Title: Leaf proteome of two popcorn (Zea mays everta) inbred lines under high and low nitrogen supply

Leaves were harvested at the V6 stage from two popcorn inbred lines that differ in nitrogen use efficiency: P2, which uses nitrogen efficiently, and L80, which does not. Each line was grown with full nitrogen supply or with one tenth of it. Nitrogen limitation constrains chlorophyll, photosynthetic protein and ribosome synthesis, so leaf responses show how each genotype adjusts its photosynthetic and protein-making machinery.

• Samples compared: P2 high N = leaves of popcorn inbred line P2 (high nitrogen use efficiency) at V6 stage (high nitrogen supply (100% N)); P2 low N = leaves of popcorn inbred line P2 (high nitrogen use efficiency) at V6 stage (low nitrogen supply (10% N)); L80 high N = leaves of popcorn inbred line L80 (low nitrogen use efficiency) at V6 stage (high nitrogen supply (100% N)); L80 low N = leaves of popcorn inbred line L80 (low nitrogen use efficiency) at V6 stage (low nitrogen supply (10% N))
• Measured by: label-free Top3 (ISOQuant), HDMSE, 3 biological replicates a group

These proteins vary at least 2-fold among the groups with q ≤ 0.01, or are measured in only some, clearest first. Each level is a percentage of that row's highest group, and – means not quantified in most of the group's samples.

LOC100192779 (Plastocyanin): P2 high N = 100, P2 low N = 75, L80 high N = <1, L80 low N = <1; A0A804PAT4 (Malate dehydrogenase): P2 high N = 97, P2 low N = 100, L80 high N = 2, L80 low N = 2; LOC100273201 (KOW domain-containing protein): P2 high N = 100, P2 low N = 5, L80 high N = 91, L80 low N = 99; LOX6 (Lipoxygenase): P2 high N = 100, P2 low N = 26, L80 high N = 1, L80 low N = 3; psbD (Photosystem II D2 protein): P2 high N = 9, P2 low N = 100, L80 high N = 89, L80 low N = 54; SBP1 (Herbicide safener binding protein): P2 high N = 100, P2 low N = 50, L80 high N = 5, L80 low N = 5; LOC103635762 (Heat shock cognate 70 kDa protein): P2 high N = 100, P2 low N = 8, L80 high N = 98, L80 low N = 75; TRM1 (Thioredoxin M-type, chloroplastic): P2 high N = 100, P2 low N = 12, L80 high N = 17, L80 low N = 14; LOC100285154 (NAD(P)-bd_dom domain-containing protein): P2 high N = 72, P2 low N = 100, L80 high N = 10, L80 low N = 12; A0A804P2H5 (50S ribosomal protein L21): P2 high N = 24, P2 low N = 10, L80 high N = 100, L80 low N = 48; LOC100282090 (GST N-terminal domain-containing protein): P2 high N = 23, P2 low N = 11, L80 high N = 100, L80 low N = 90; LOC732841 (Mg-protoporphyrin IX chelatase): P2 high N = 62, P2 low N = 17, L80 high N = 100, L80 low N = 43; COMT (Caffeic acid 3-O-methyltransferase): P2 high N = 10, P2 low N = 19, L80 high N = 93, L80 low N = 100; LOC100280321 (Cysteine synthase): P2 high N = 38, P2 low N = 23, L80 high N = 100, L80 low N = 57; LOC100216803 (Putative quinone-oxidoreductase homolog chloroplastic): P2 high N = 15, P2 low N = 100, L80 high N = 21, L80 low N = 60.
LOC100284052 (Delta-aminolevulinic acid dehydratase): P2 high N = 46, P2 low N = 19, L80 high N = 100, L80 low N = 52; LOC103626199 (Glycosyltransferase): P2 high N = 18, P2 low N = 43, L80 high N = 65, L80 low N = 100; LOC103626116 (Putative plastid-lipid-associated protein 10 chloroplastic): P2 high N = 55, P2 low N = 100, L80 high N = 13, L80 low N = 20; HIR3 (Hypersensitive induced reaction3): P2 high N = 14, P2 low N = 35, L80 high N = 64, L80 low N = 100; LOC100282766 (Aldo_ket_red domain-containing protein): P2 high N = 100, P2 low N = 87, L80 high N = 9, L80 low N = –; LOC100501788 (Rubredoxin-like domain-containing protein): P2 high N = 83, P2 low N = 100, L80 high N = 22, L80 low N = 19; A0A804NHQ4 (Chlorophyll a-b binding protein, chloroplastic): P2 high N = 83, P2 low N = 100, L80 high N = 32, L80 low N = 28; LOC541990 (glutathione transferase): P2 high N = 100, P2 low N = 17, L80 high N = 98, L80 low N = 30; LOC541911 (6-phosphofructo-2-kinase/fructose-26-bisphosphatase): P2 high N = 100, P2 low N = 23, L80 high N = 58, L80 low N = 29; LOC103625729 (DPP6 N-terminal domain-like protein): P2 high N = 67, P2 low N = 14, L80 high N = 100, L80 low N = 37; LOC100279499 (Subtilisin-like protease SBT1.9): P2 high N = 35, P2 low N = 100, L80 high N = 20, L80 low N = 56; ZEAMMB73_Zm00001d004342 (Natterin-4): P2 high N = 100, P2 low N = 7, L80 high N = 93, L80 low N = 26; LOC100284739 (fructose-bisphosphatase): P2 high N = 40, P2 low N = 100, L80 high N = 26, L80 low N = 35; LOC100279513 (transketolase): P2 high N = 99, P2 low N = 100, L80 high N = 31, L80 low N = 70; LOC100192757 (homogentisate 1,2-dioxygenase): P2 high N = 69, P2 low N = 100, L80 high N = 15, L80 low N = 23.
LOC100274227 (40S ribosomal protein S7): P2 high N = 33, P2 low N = 14, L80 high N = 100, L80 low N = 66; LOC100285102 (Protein TIC 40, chloroplastic): P2 high N = 100, P2 low N = 27, L80 high N = 66, L80 low N = 84; LOC103639115 (AAA-ATPase ASD mitochondrial): P2 high N = 14, P2 low N = 25, L80 high N = 100, L80 low N = 75; LOC100275401 (Eukaryotic initiation factor 4F subunit p150 isoform 1): P2 high N = 56, P2 low N = 100, L80 high N = 23, L80 low N = 32; LOC732840 (30S ribosomal protein S9, chloroplastic): P2 high N = 85, P2 low N = 20, L80 high N = 100, L80 low N = 35; LOC100381602 (Nucleoside diphosphate kinase): P2 high N = 100, P2 low N = 20, L80 high N = 97, L80 low N = 42; LOC103631970 (Putative carboxylesterase 15): P2 high N = 64, P2 low N = 100, L80 high N = 19, L80 low N = 20; LOC100285301 (Rieske domain containing protein): P2 high N = 87, P2 low N = 100, L80 high N = 25, L80 low N = 34; LOC123689090 (Peroxidase): P2 high N = 42, P2 low N = 100, L80 high N = 22, L80 low N = 59; rps8 (Small ribosomal subunit protein uS8c): P2 high N = 27, P2 low N = 34, L80 high N = 100, L80 low N = 54; LOC100194289 (60S ribosomal protein L32): P2 high N = 91, P2 low N = 100, L80 high N = 88, L80 low N = 20; LOC541983 (Polyamine oxidase1): P2 high N = 100, P2 low N = 28, L80 high N = 51, L80 low N = 25; LOC100383137 (Plasma membrane ATPase): P2 high N = 92, P2 low N = 100, L80 high N = 23, L80 low N = 91; A0A804Q3T0 (PDZ domain-containing protein): P2 high N = 77, P2 low N = 100, L80 high N = 31, L80 low N = 39; LOC100285293 (1-aminocyclopropane-1-carboxylate oxidase): P2 high N = 20, P2 low N = 70, L80 high N = 46, L80 low N = 100.
LOC100286141 (Retrotransposon protein SINE subclass): P2 high N = 28, P2 low N = 87, L80 high N = 50, L80 low N = 100; LOC542364 (Alcohol dehydrogenase 2): P2 high N = 100, P2 low N = 92, L80 high N = 28, L80 low N = 35; LOC100281259 (Heme-binding-like protein chloroplastic): P2 high N = 55, P2 low N = 100, L80 high N = 24, L80 low N = 27; WHY1 (Single-stranded DNA-binding protein WHY1, chloroplastic): P2 high N = 51, P2 low N = 26, L80 high N = 100, L80 low N = 62; Q7SIC9 (Transketolase, chloroplastic): P2 high N = 39, P2 low N = 38, L80 high N = 100, L80 low N = 60; LOC100284575 (chitinase): P2 high N = 28, P2 low N = 30, L80 high N = 92, L80 low N = 100; LOC100283392 (Glutaredoxin-dependent peroxiredoxin): P2 high N = 100, P2 low N = 35, L80 high N = 44, L80 low N = 26; A0A804UNF4 (Nudix hydrolase domain-containing protein): P2 high N = 47, P2 low N = –, L80 high N = 100, L80 low N = 23; A0A804UF48 (Peptidyl-prolyl cis-trans isomerase): P2 high N = 100, P2 low N = 89, L80 high N = 29, L80 low N = –; A0A804NUM1 (Ribulose bisphosphate carboxylase large chain): P2 high N = 23, P2 low N = –, L80 high N = –, L80 low N = 100; LOC100192654 (Methanethiol oxidase): P2 high N = 32, P2 low N = 30, L80 high N = 99, L80 low N = 100; LOC100284078 (Plastid-lipid-associated protein 2): P2 high N = 46, P2 low N = 100, L80 high N = 32, L80 low N = 49; A0A804NLI1 (6-phosphogluconate dehydrogenase, decarboxylating): P2 high N = 33, P2 low N = 22, L80 high N = 100, L80 low N = 36; LOC100285076 (Zeaxanthin epoxidase, chloroplastic): P2 high N = 96, P2 low N = 100, L80 high N = 37, L80 low N = 33; rpl23-A (Large ribosomal subunit protein uL23cz/uL23cy): P2 high N = 86, P2 low N = 22, L80 high N = 100, L80 low N = 51.
LOC100272785 (FAD/NAD(P)-binding oxidoreductase family protein): P2 high N = 35, P2 low N = 100, L80 high N = 23, L80 low N = 34; LOC542314 (Cell wall invertase): P2 high N = 29, P2 low N = 24, L80 high N = 100, L80 low N = 71; NNR1 (Nitrate reductase): P2 high N = 73, P2 low N = 29, L80 high N = 100, L80 low N = 51; LOC100273396 (Actin-7): P2 high N = 35, P2 low N = 100, L80 high N = 49, L80 low N = 83; P80608 (Cysteine synthase): P2 high N = 100, P2 low N = 81, L80 high N = 36, L80 low N = 38; LOC100282970 (Putative alcohol dehydrogenase superfamily protein): P2 high N = 27, P2 low N = 32, L80 high N = 100, L80 low N = 63; LOC100281366 (Violaxanthin de-epoxidase): P2 high N = 51, P2 low N = 100, L80 high N = 32, L80 low N = 55; PS1 (Lycopene beta cyclase chloroplastic): P2 high N = 34, P2 low N = 44, L80 high N = 100, L80 low N = 82; LOC100286153 (5-methyltetrahydropteroyltriglutamate--homocysteine S-methyltransferase): P2 high N = 86, P2 low N = 29, L80 high N = 95, L80 low N = 100; LOC100283966 (Kynurenine formamidase): P2 high N = 37, P2 low N = 25, L80 high N = 93, L80 low N = 100; LOC100285209 (LrgB-like family protein): P2 high N = 100, P2 low N = 50, L80 high N = 55, L80 low N = 30; ZEAMMB73_Zm00001d022513 (Elongation factor 1-beta): P2 high N = 98, P2 low N = 32, L80 high N = 100, L80 low N = 45; LOC541650 (Cystathionine gamma-synthase 1 chloroplastic): P2 high N = –, P2 low N = 30, L80 high N = 100, L80 low N = 72; rpl16 (Large ribosomal subunit protein uL16c): P2 high N = 100, P2 low N = 35, L80 high N = 80, L80 low N = 46; LOC100284697 (Eukaryotic initiation factor 4A-11): P2 high N = 46, P2 low N = 100, L80 high N = 48, L80 low N = 31.
LOC100272845 (Fructose-bisphosphate aldolase): P2 high N = 100, P2 low N = 43, L80 high N = 97, L80 low N = 76; A0A804PC17 (Saposin B-type domain-containing protein): P2 high N = 43, P2 low N = 100, L80 high N = 30, L80 low N = 51; LOC542617 (40S ribosomal protein S27): P2 high N = 32, P2 low N = 71, L80 high N = 79, L80 low N = 100; LOC732808 (Luminal-binding protein 5): P2 high N = 37, P2 low N = 49, L80 high N = 96, L80 low N = 100; LOC100283790 (Nucleoside diphosphate kinase): P2 high N = 43, P2 low N = 24, L80 high N = 100, L80 low N = 57; LOC100285733 (peptide-methionine (S)-S-oxide reductase): P2 high N = 51, P2 low N = 100, L80 high N = 24, L80 low N = 42; rpl14 (Large ribosomal subunit protein uL14c): P2 high N = 60, P2 low N = 23, L80 high N = 100, L80 low N = 57; shbp1 (Sedoheptulose-1,7-bisphosphatase): P2 high N = 74, P2 low N = 100, L80 high N = 41, L80 low N = 54; LOC100282489 (Pyr_redox_2 domain-containing protein): P2 high N = 47, P2 low N = 100, L80 high N = 29, L80 low N = 27; LOC100282037 (PsbP domain-containing protein): P2 high N = 100, P2 low N = 32, L80 high N = 82, L80 low N = 27; LOC100283015 (S-methyl-5-thioribose kinase): P2 high N = 36, P2 low N = 60, L80 high N = 65, L80 low N = 100; LOC100280771 (60S ribosomal protein L23a): P2 high N = 100, P2 low N = 31, L80 high N = 62, L80 low N = 33; LOC100278417 (Thioredoxin X): P2 high N = 99, P2 low N = 30, L80 high N = 100, L80 low N = 49; LOC100272554 (Protease Do-like 8, chloroplastic): P2 high N = 35, P2 low N = 56, L80 high N = 61, L80 low N = 100; LOC100285108 (HATPase_c domain-containing protein): P2 high N = 31, P2 low N = 38, L80 high N = 100, L80 low N = 69.
LOC541902 (Glucose-1-phosphate adenylyltransferase): P2 high N = 39, P2 low N = 100, L80 high N = 32, L80 low N = 68; LOC100276346 (Gut esterase 1): P2 high N = 76, P2 low N = 100, L80 high N = 27, L80 low N = 55; LOC100282980 (RRM domain-containing protein): P2 high N = 67, P2 low N = 31, L80 high N = 100, L80 low N = 58; LOC100285173 (50S ribosomal protein L11): P2 high N = 66, P2 low N = 33, L80 high N = 100, L80 low N = 55; LOC100382451 (30S ribosomal protein S6 alpha chloroplastic): P2 high N = 100, P2 low N = 34, L80 high N = 92, L80 low N = 71; LOC103634821 (Pentapeptide repeat-containing protein): P2 high N = 100, P2 low N = 52, L80 high N = 47, L80 low N = 32; LOC100284045 (Thioredoxin reductase): P2 high N = 40, P2 low N = 85, L80 high N = 62, L80 low N = 100; LOC100283906 (ABC2 homolog 13): P2 high N = 39, P2 low N = 100, L80 high N = 30, L80 low N = 49; LOC100191838 (S-adenosylmethionine synthase): P2 high N = 43, P2 low N = 59, L80 high N = 92, L80 low N = 100; LOC100193269 (40S ribosomal protein S7): P2 high N = 72, P2 low N = 28, L80 high N = 100, L80 low N = 50; LOC100501088 (Lipase-like): P2 high N = 32, P2 low N = 28, L80 high N = 100, L80 low N = 76; LOC100283865 (Peroxidase): P2 high N = 45, P2 low N = 100, L80 high N = 32, L80 low N = 44; LOC100277261 (50S ribosomal protein L12-1): P2 high N = 100, P2 low N = 42, L80 high N = 72, L80 low N = 58; LOC100282171 (50S ribosomal protein L6 chloroplastic): P2 high N = 83, P2 low N = 34, L80 high N = 100, L80 low N = 55; LOC732785 (PDK regulatory protein1): P2 high N = 100, P2 low N = 43, L80 high N = 79, L80 low N = 47.
LOC100278234 (Glyceraldehyde-3-phosphate dehydrogenase A): P2 high N = 100, P2 low N = 34, L80 high N = 92, L80 low N = 41; LOC100280177 (30S ribosomal protein S8, chloroplastic): P2 high N = 75, P2 low N = 33, L80 high N = 100, L80 low N = 36; LOC100193140 (Proteasome subunit alpha type): P2 high N = 75, P2 low N = 100, L80 high N = 44, L80 low N = 58; GO1 (Glycolate oxidase 1): P2 high N = 50, P2 low N = 42, L80 high N = 62, L80 low N = 100; LOC100274533 (50S ribosomal protein L10 chloroplastic): P2 high N = 92, P2 low N = 32, L80 high N = 100, L80 low N = 78; LOC100283066 (Sorbitol dehydrogenase): P2 high N = 100, P2 low N = 41, L80 high N = 57, L80 low N = 57; ZEAMMB73_Zm00001d016072 (50S ribosomal protein L21 chloroplastic): P2 high N = 100, P2 low N = 35, L80 high N = –, L80 low N = –; DHAR3 (Dehydroascorbate reductase): P2 high N = 88, P2 low N = 35, L80 high N = 100, L80 low N = 42; LOC100285887 (L-ascorbate peroxidase): P2 high N = 62, P2 low N = 35, L80 high N = 100, L80 low N = 44; LOC100274377 (NAD(P)-bd_dom domain-containing protein): P2 high N = 70, P2 low N = 100, L80 high N = 39, L80 low N = 58; LOC100192102 (GDP-mannose 35-epimerase): P2 high N = 55, P2 low N = 47, L80 high N = 100, L80 low N = 87; A0A804RPL0 (Ribulose bisphosphate carboxylase large chain): P2 high N = 99, P2 low N = 45, L80 high N = 100, L80 low N = 34; LOC100383595 (AAA-ATPase ASD mitochondrial): P2 high N = –, P2 low N = 35, L80 high N = 99, L80 low N = 100; LOC103643054 (peptidylprolyl isomerase): P2 high N = 100, P2 low N = 36, L80 high N = 95, L80 low N = 40; LOC100284899 (Multiple organellar RNA editing factor 9 chloroplastic): P2 high N = 100, P2 low N = 46, L80 high N = 83, L80 low N = 43.
LOC100283907 (Ribosomal protein): P2 high N = 72, P2 low N = 37, L80 high N = 100, L80 low N = 47; LOC100281329 (50S ribosomal protein L5, chloroplastic): P2 high N = 100, P2 low N = 36, L80 high N = 80, L80 low N = 53; LOC100194360 (S-adenosylmethionine synthase): P2 high N = 42, P2 low N = 59, L80 high N = 84, L80 low N = 100; A0A804QN37 (ATP synthase subunit beta): P2 high N = 52, P2 low N = 100, L80 high N = 43, L80 low N = 62; LOC100281127 (Structural molecule): P2 high N = 100, P2 low N = 32, L80 high N = 64, L80 low N = 32; A0A804RQH4 (Phosphoenolpyruvate carboxylase): P2 high N = 100, P2 low N = 75, L80 high N = 43, L80 low N = 68; LOC100191739 (Enzyme of the cupin superfamily): P2 high N = 93, P2 low N = 100, L80 high N = 46, L80 low N = 38; LOC100501574 (Rhodanese/Cell cycle control phosphatase superfamily protein): P2 high N = 83, P2 low N = 100, L80 high N = 47, L80 low N = 60; LOC100382120 (Monodehydroascorbate reductase 1 peroxisomal): P2 high N = 38, P2 low N = 97, L80 high N = 63, L80 low N = 100; LOC100500945 (coproporphyrinogen oxidase): P2 high N = 53, P2 low N = 38, L80 high N = 100, L80 low N = 74; TUBB1 (Tubulin beta-1 chain): P2 high N = 36, P2 low N = 42, L80 high N = 100, L80 low N = 49; LOC100382491 (Carbonic anhydrase): P2 high N = 48, P2 low N = 69, L80 high N = 89, L80 low N = 100; LOC541828 (glutathione transferase): P2 high N = 35, P2 low N = 37, L80 high N = 100, L80 low N = 70; LOC542606 (Uroporphyrinogen decarboxylase): P2 high N = 58, P2 low N = 33, L80 high N = 100, L80 low N = 59; LOC542632 (glutathione transferase): P2 high N = 100, P2 low N = 51, L80 high N = 50, L80 low N = 39.
LOC100304315 (Aconitate hydratase): P2 high N = 42, P2 low N = 75, L80 high N = 67, L80 low N = 100; LOC100283397 (threonine synthase): P2 high N = 78, P2 low N = 35, L80 high N = 100, L80 low N = 63; LOC100276924 (Metallo-hydrolase/oxidoreductase superfamily protein): P2 high N = 42, P2 low N = 59, L80 high N = 54, L80 low N = 100; ZEAMMB73_Zm00001d023990 (Putative alcohol dehydrogenase superfamily protein): P2 high N = 91, P2 low N = 100, L80 high N = 43, L80 low N = 63; rpl2-A (Large ribosomal subunit protein uL2cz/uL2cy): P2 high N = 100, P2 low N = 40, L80 high N = 81, L80 low N = 46; LOC100383043 (Epimerase family protein SDR39U1 homolog chloroplastic): P2 high N = 49, P2 low N = 100, L80 high N = 40, L80 low N = 54; LOC100281854 (NAD(P)H-dependent oxidoreductase): P2 high N = 99, P2 low N = 46, L80 high N = 100, L80 low N = 75; LOC107305678 (malate dehydrogenase): P2 high N = 59, P2 low N = 36, L80 high N = 81, L80 low N = 100; TMT (Gamma-tocopherol methyltransferase): P2 high N = 37, P2 low N = 100, L80 high N = 43, L80 low N = 61; LOC100217150 (K(+) efflux antiporter 2 chloroplastic): P2 high N = 100, P2 low N = 64, L80 high N = 66, L80 low N = 40; LOC100275367 (TPR_REGION domain-containing protein): P2 high N = 100, P2 low N = 38, L80 high N = 54, L80 low N = 34; LOC103643996 (Aluminum induced protein with YGL and LRDR motifs): P2 high N = 44, P2 low N = 44, L80 high N = 69, L80 low N = 100; LOC100276013 (Protein CURVATURE THYLAKOID 1A chloroplastic): P2 high N = 57, P2 low N = 100, L80 high N = 42, L80 low N = 52; LOC542185 (Chaperonin 60 subunit beta 2 chloroplastic): P2 high N = 83, P2 low N = 47, L80 high N = 100, L80 low N = 65; LOC100501486 (Malic enzyme): P2 high N = 41, P2 low N = 85, L80 high N = 59, L80 low N = 100.
LOC100281949 (alanine--glyoxylate transaminase): P2 high N = 100, P2 low N = 90, L80 high N = 56, L80 low N = 35; SPS (Sucrose-phosphate synthase): P2 high N = 100, P2 low N = 47, L80 high N = 80, L80 low N = 57; LOC100502334 (Cyclase family protein): P2 high N = 34, P2 low N = 44, L80 high N = 100, L80 low N = 91; LOC100284083 (Putative plastid-lipid-associated protein 2 chloroplastic): P2 high N = 43, P2 low N = 100, L80 high N = 42, L80 low N = 83; LOC100284812 (GrpE protein homolog): P2 high N = 51, P2 low N = 100, L80 high N = 39, L80 low N = 69; LOC100282236 (Gamma aminobutyrate transaminase 3, chloroplastic-like): P2 high N = 43, P2 low N = 76, L80 high N = 51, L80 low N = 100; A0A804Q6Z7 (Calreticulin): P2 high N = 36, P2 low N = 66, L80 high N = 100, L80 low N = 87; LOC100280148 (Glycosyl hydrolase family protein): P2 high N = 100, P2 low N = 65, L80 high N = 36, L80 low N = 68; LOC542360 (Nucleoredoxin1): P2 high N = 96, P2 low N = 100, L80 high N = 48, L80 low N = 51; LOC100194286 (ATP-dependent Clp protease proteolytic subunit): P2 high N = 89, P2 low N = 40, L80 high N = 100, L80 low N = 50; LOC100136885 (Superoxide dismutase): P2 high N = 64, P2 low N = 37, L80 high N = 100, L80 low N = 97; LOC100283883 (RNA-binding (RRM/RBD/RNP motifs) family protein): P2 high N = 96, P2 low N = 37, L80 high N = 100, L80 low N = 56; LOC100282128 (Short chain alcohol dehydrogenase1): P2 high N = 45, P2 low N = 83, L80 high N = 100, L80 low N = 99; LOC100191140 (hydroxymethylbilane synthase): P2 high N = 67, P2 low N = 40, L80 high N = 99, L80 low N = 100; LOX10 (Lipoxygenase): P2 high N = 100, P2 low N = 58, L80 high N = 75, L80 low N = 45.
LOC100285573 (Hexose transporter): P2 high N = 53, P2 low N = 100, L80 high N = 42, L80 low N = 76; rps3 (Small ribosomal subunit protein uS3c): P2 high N = 99, P2 low N = 44, L80 high N = 100, L80 low N = 47; LOC541946 (Glycine cleavage system P protein): P2 high N = 47, P2 low N = 100, L80 high N = 56, L80 low N = 75; LOC100282717 (40S ribosomal protein S3a): P2 high N = 78, P2 low N = 39, L80 high N = 100, L80 low N = 60; ZEAMMB73_Zm00001d040163 (1-deoxy-D-xylulose-5-phosphate reductoisomerase): P2 high N = 61, P2 low N = 38, L80 high N = 100, L80 low N = 61; LOC100191900 (Glyceraldehyde-3-phosphate dehydrogenase): P2 high N = 100, P2 low N = 49, L80 high N = 85, L80 low N = 50; LOC100282116 (Haloacid dehalogenase-like hydrolase domain-containing protein Sgpp): P2 high N = 100, P2 low N = 39, L80 high N = 97, L80 low N = 57; LOC100192106 (Patellin-3-like): P2 high N = 45, P2 low N = 100, L80 high N = 66, L80 low N = 95; TUBB4 (Tubulin beta-4 chain): P2 high N = 44, P2 low N = 100, L80 high N = 61, L80 low N = 95; A0A804QJ31 (Actin-related protein 8): P2 high N = 48, P2 low N = 100, L80 high N = –, L80 low N = 46; LOC100194053 (Thylakoid lumenal protein TL20.3 chloroplastic): P2 high N = 88, P2 low N = 40, L80 high N = 100, L80 low N = 64; ZEAMMB73_Zm00001d033596 (Proteasome subunit beta): P2 high N = 45, P2 low N = 100, L80 high N = –, L80 low N = –; LOC100217070 (Protein LOW PSII ACCUMULATION 3 chloroplastic): P2 high N = 100, P2 low N = 89, L80 high N = 54, L80 low N = 47; LOC118476033 (Mitochondrial carnitine/acylcarnitine carrier-like protein): P2 high N = 100, P2 low N = 91, L80 high N = 40, L80 low N = 73; ZEAMMB73_Zm00001d009638 (Ketol-acid reductoisomerase): P2 high N = 99, P2 low N = 44, L80 high N = 100, L80 low N = 69.
LOC100281700 (Aldehyde dehydrogenase): P2 high N = 50, P2 low N = 100, L80 high N = 48, L80 low N = 68; LOC541942 (5-methyltetrahydropteroyltriglutamate--homocysteine S-methyltransferase): P2 high N = 56, P2 low N = 43, L80 high N = 100, L80 low N = 77; LOC100284598 (Malic enzyme): P2 high N = 44, P2 low N = 56, L80 high N = 55, L80 low N = 100; LOC100272913 (Fructose-bisphosphate aldolase): P2 high N = 45, P2 low N = 56, L80 high N = 100, L80 low N = 73; LOC103645748 (RCK N-terminal domain-containing protein): P2 high N = 81, P2 low N = 46, L80 high N = 100, L80 low N = 67; LOC103641704 (Zeaxanthin epoxidase, chloroplastic): P2 high N = 74, P2 low N = 100, L80 high N = 53, L80 low N = 49; THI1-1 (Thiamine thiazole synthase 1, chloroplastic): P2 high N = 70, P2 low N = 100, L80 high N = 61, L80 low N = 42; LOC103634830 (Glutathione hydrolase): P2 high N = 40, P2 low N = 100, L80 high N = 41, L80 low N = 73; LOC100275250 (AB hydrolase-1 domain-containing protein): P2 high N = 62, P2 low N = 100, L80 high N = 44, L80 low N = 66; LOC100283666 (Cytochrome P450 71A26): P2 high N = 72, P2 low N = 100, L80 high N = 46, L80 low N = 54; LOC100275174 (Citrate synthase): P2 high N = 72, P2 low N = 100, L80 high N = 46, L80 low N = 56; LOC100193491 (Malate dehydrogenase): P2 high N = 41, P2 low N = 69, L80 high N = 78, L80 low N = 100; LOC103627523 (tripeptidyl-peptidase II): P2 high N = 64, P2 low N = 100, L80 high N = 47, L80 low N = 53; LOC110566978 (Germin-like protein): P2 high N = 34, P2 low N = –, L80 high N = 74, L80 low N = 100; LOC100383462 (L-ascorbate peroxidase): P2 high N = 69, P2 low N = 100, L80 high N = 43, L80 low N = 52.
LOC100174972 (Dhurrinase-like B-glucosidase): P2 high N = 46, P2 low N = 96, L80 high N = 78, L80 low N = 100; LOC100284846 (Epimerase domain-containing protein): P2 high N = 57, P2 low N = 48, L80 high N = 100, L80 low N = 73; LOC100282938 (Fibrillin1): P2 high N = 47, P2 low N = 100, L80 high N = 49, L80 low N = 62; Zm00014a_019853 (Thylakoid soluble phosphoprotein TSP9): P2 high N = 100, P2 low N = 76, L80 high N = 48, L80 low N = 50; LOC100280695 (Thiol protease SEN102): P2 high N = 48, P2 low N = 75, L80 high N = 76, L80 low N = 100; ZEAMMB73_Zm00001d053342 (DUF3119 family protein): P2 high N = 68, P2 low N = 100, L80 high N = 47, L80 low N = 71; A0A804QZ77 (3-oxoacyl-[acyl-carrier-protein] synthase): P2 high N = 47, P2 low N = 47, L80 high N = 89, L80 low N = 100; LOC100284304 (60S ribosomal protein L9): P2 high N = 80, P2 low N = 44, L80 high N = 100, L80 low N = 70; rpl35A (60S ribosomal protein L33-B): P2 high N = 89, P2 low N = 44, L80 high N = 100, L80 low N = 57; LOC542163 (Putative inactive linolenate hydroperoxide lyase): P2 high N = 100, P2 low N = 86, L80 high N = 58, L80 low N = 45; ZEAMMB73_Zm00001d038085 (Protein RETICULATA-RELATED 4 chloroplastic): P2 high N = 76, P2 low N = 100, L80 high N = 49, L80 low N = 51; LOC100193695 (Ketol-acid reductoisomerase): P2 high N = 60, P2 low N = 49, L80 high N = 100, L80 low N = 82; LOC542393 (phosphoenolpyruvate carboxylase): P2 high N = 58, P2 low N = 100, L80 high N = 47, L80 low N = 72; LOC100193626 (Arginine decarboxylase): P2 high N = 100, P2 low N = 78, L80 high N = 45, L80 low N = 47; LOC100284590 (Patellin-3-like): P2 high N = 45, P2 low N = 100, L80 high N = 45, L80 low N = 77.
LOC542329 (Phytoene dehydrogenase): P2 high N = 61, P2 low N = 100, L80 high N = 60, L80 low N = 45; LOC100273676 (dihydroxy-acid dehydratase): P2 high N = 46, P2 low N = 62, L80 high N = 81, L80 low N = 100; LOC100276033 (ACT domain-containing protein ACR): P2 high N = 70, P2 low N = 100, L80 high N = 50, L80 low N = 80; LOC100192861 (Elongation factor Ts, mitochondrial): P2 high N = 52, P2 low N = 45, L80 high N = 100, L80 low N = 94; LOC103631462 (Plasma membrane ATPase): P2 high N = 48, P2 low N = –, L80 high N = 100, L80 low N = 56; LOC100272625 (Fumarylacetoacetate (FAA) hydrolase family): P2 high N = 80, P2 low N = 46, L80 high N = 81, L80 low N = 100; LOC100282728 (Aldo_ket_red domain-containing protein): P2 high N = 57, P2 low N = 46, L80 high N = 100, L80 low N = 92; LOC100283751 (Thylakoid lumenal 16.5 kDa protein chloroplastic): P2 high N = 100, P2 low N = 56, L80 high N = 92, L80 low N = 46; LOC100281036 (sulfate adenylyltransferase): P2 high N = 78, P2 low N = 48, L80 high N = 100, L80 low N = 96; LOC100274372 (Chlorophyll synthase chloroplastic): P2 high N = 100, P2 low N = 63, L80 high N = 57, L80 low N = 49; LOC100274122 (Membrane metalloprotease ARASP chloroplastic): P2 high N = 100, P2 low N = 61, L80 high N = 70, L80 low N = 49; LOC100283475 (Peptidyl-prolyl cis-trans isomerase): P2 high N = 49, P2 low N = 99, L80 high N = 100, L80 low N = 95; A0A804UF37 (Ribonuclease T(2)): P2 high N = 100, P2 low N = –, L80 high N = 44, L80 low N = –; LOC100279535 ((S)-2-hydroxy-acid oxidase): P2 high N = 63, P2 low N = 100, L80 high N = –, L80 low N = –; LOC118473279 (Fruit bromelain): P2 high N = 100, P2 low N = 100, L80 high N = –, L80 low N = –.

Several ribosomal proteins, including two 40S S7 forms and 50S L21, are lower under low nitrogen in both lines. Plastocyanin and lipoxygenase LOX6 are far higher in P2 than in L80 at both nitrogen levels, and thioredoxin M is far higher in P2 under high nitrogen. Because the two inbreds carry different alleles, some genotype differences may reflect sequence variants that change which peptides are detected, not only protein amount.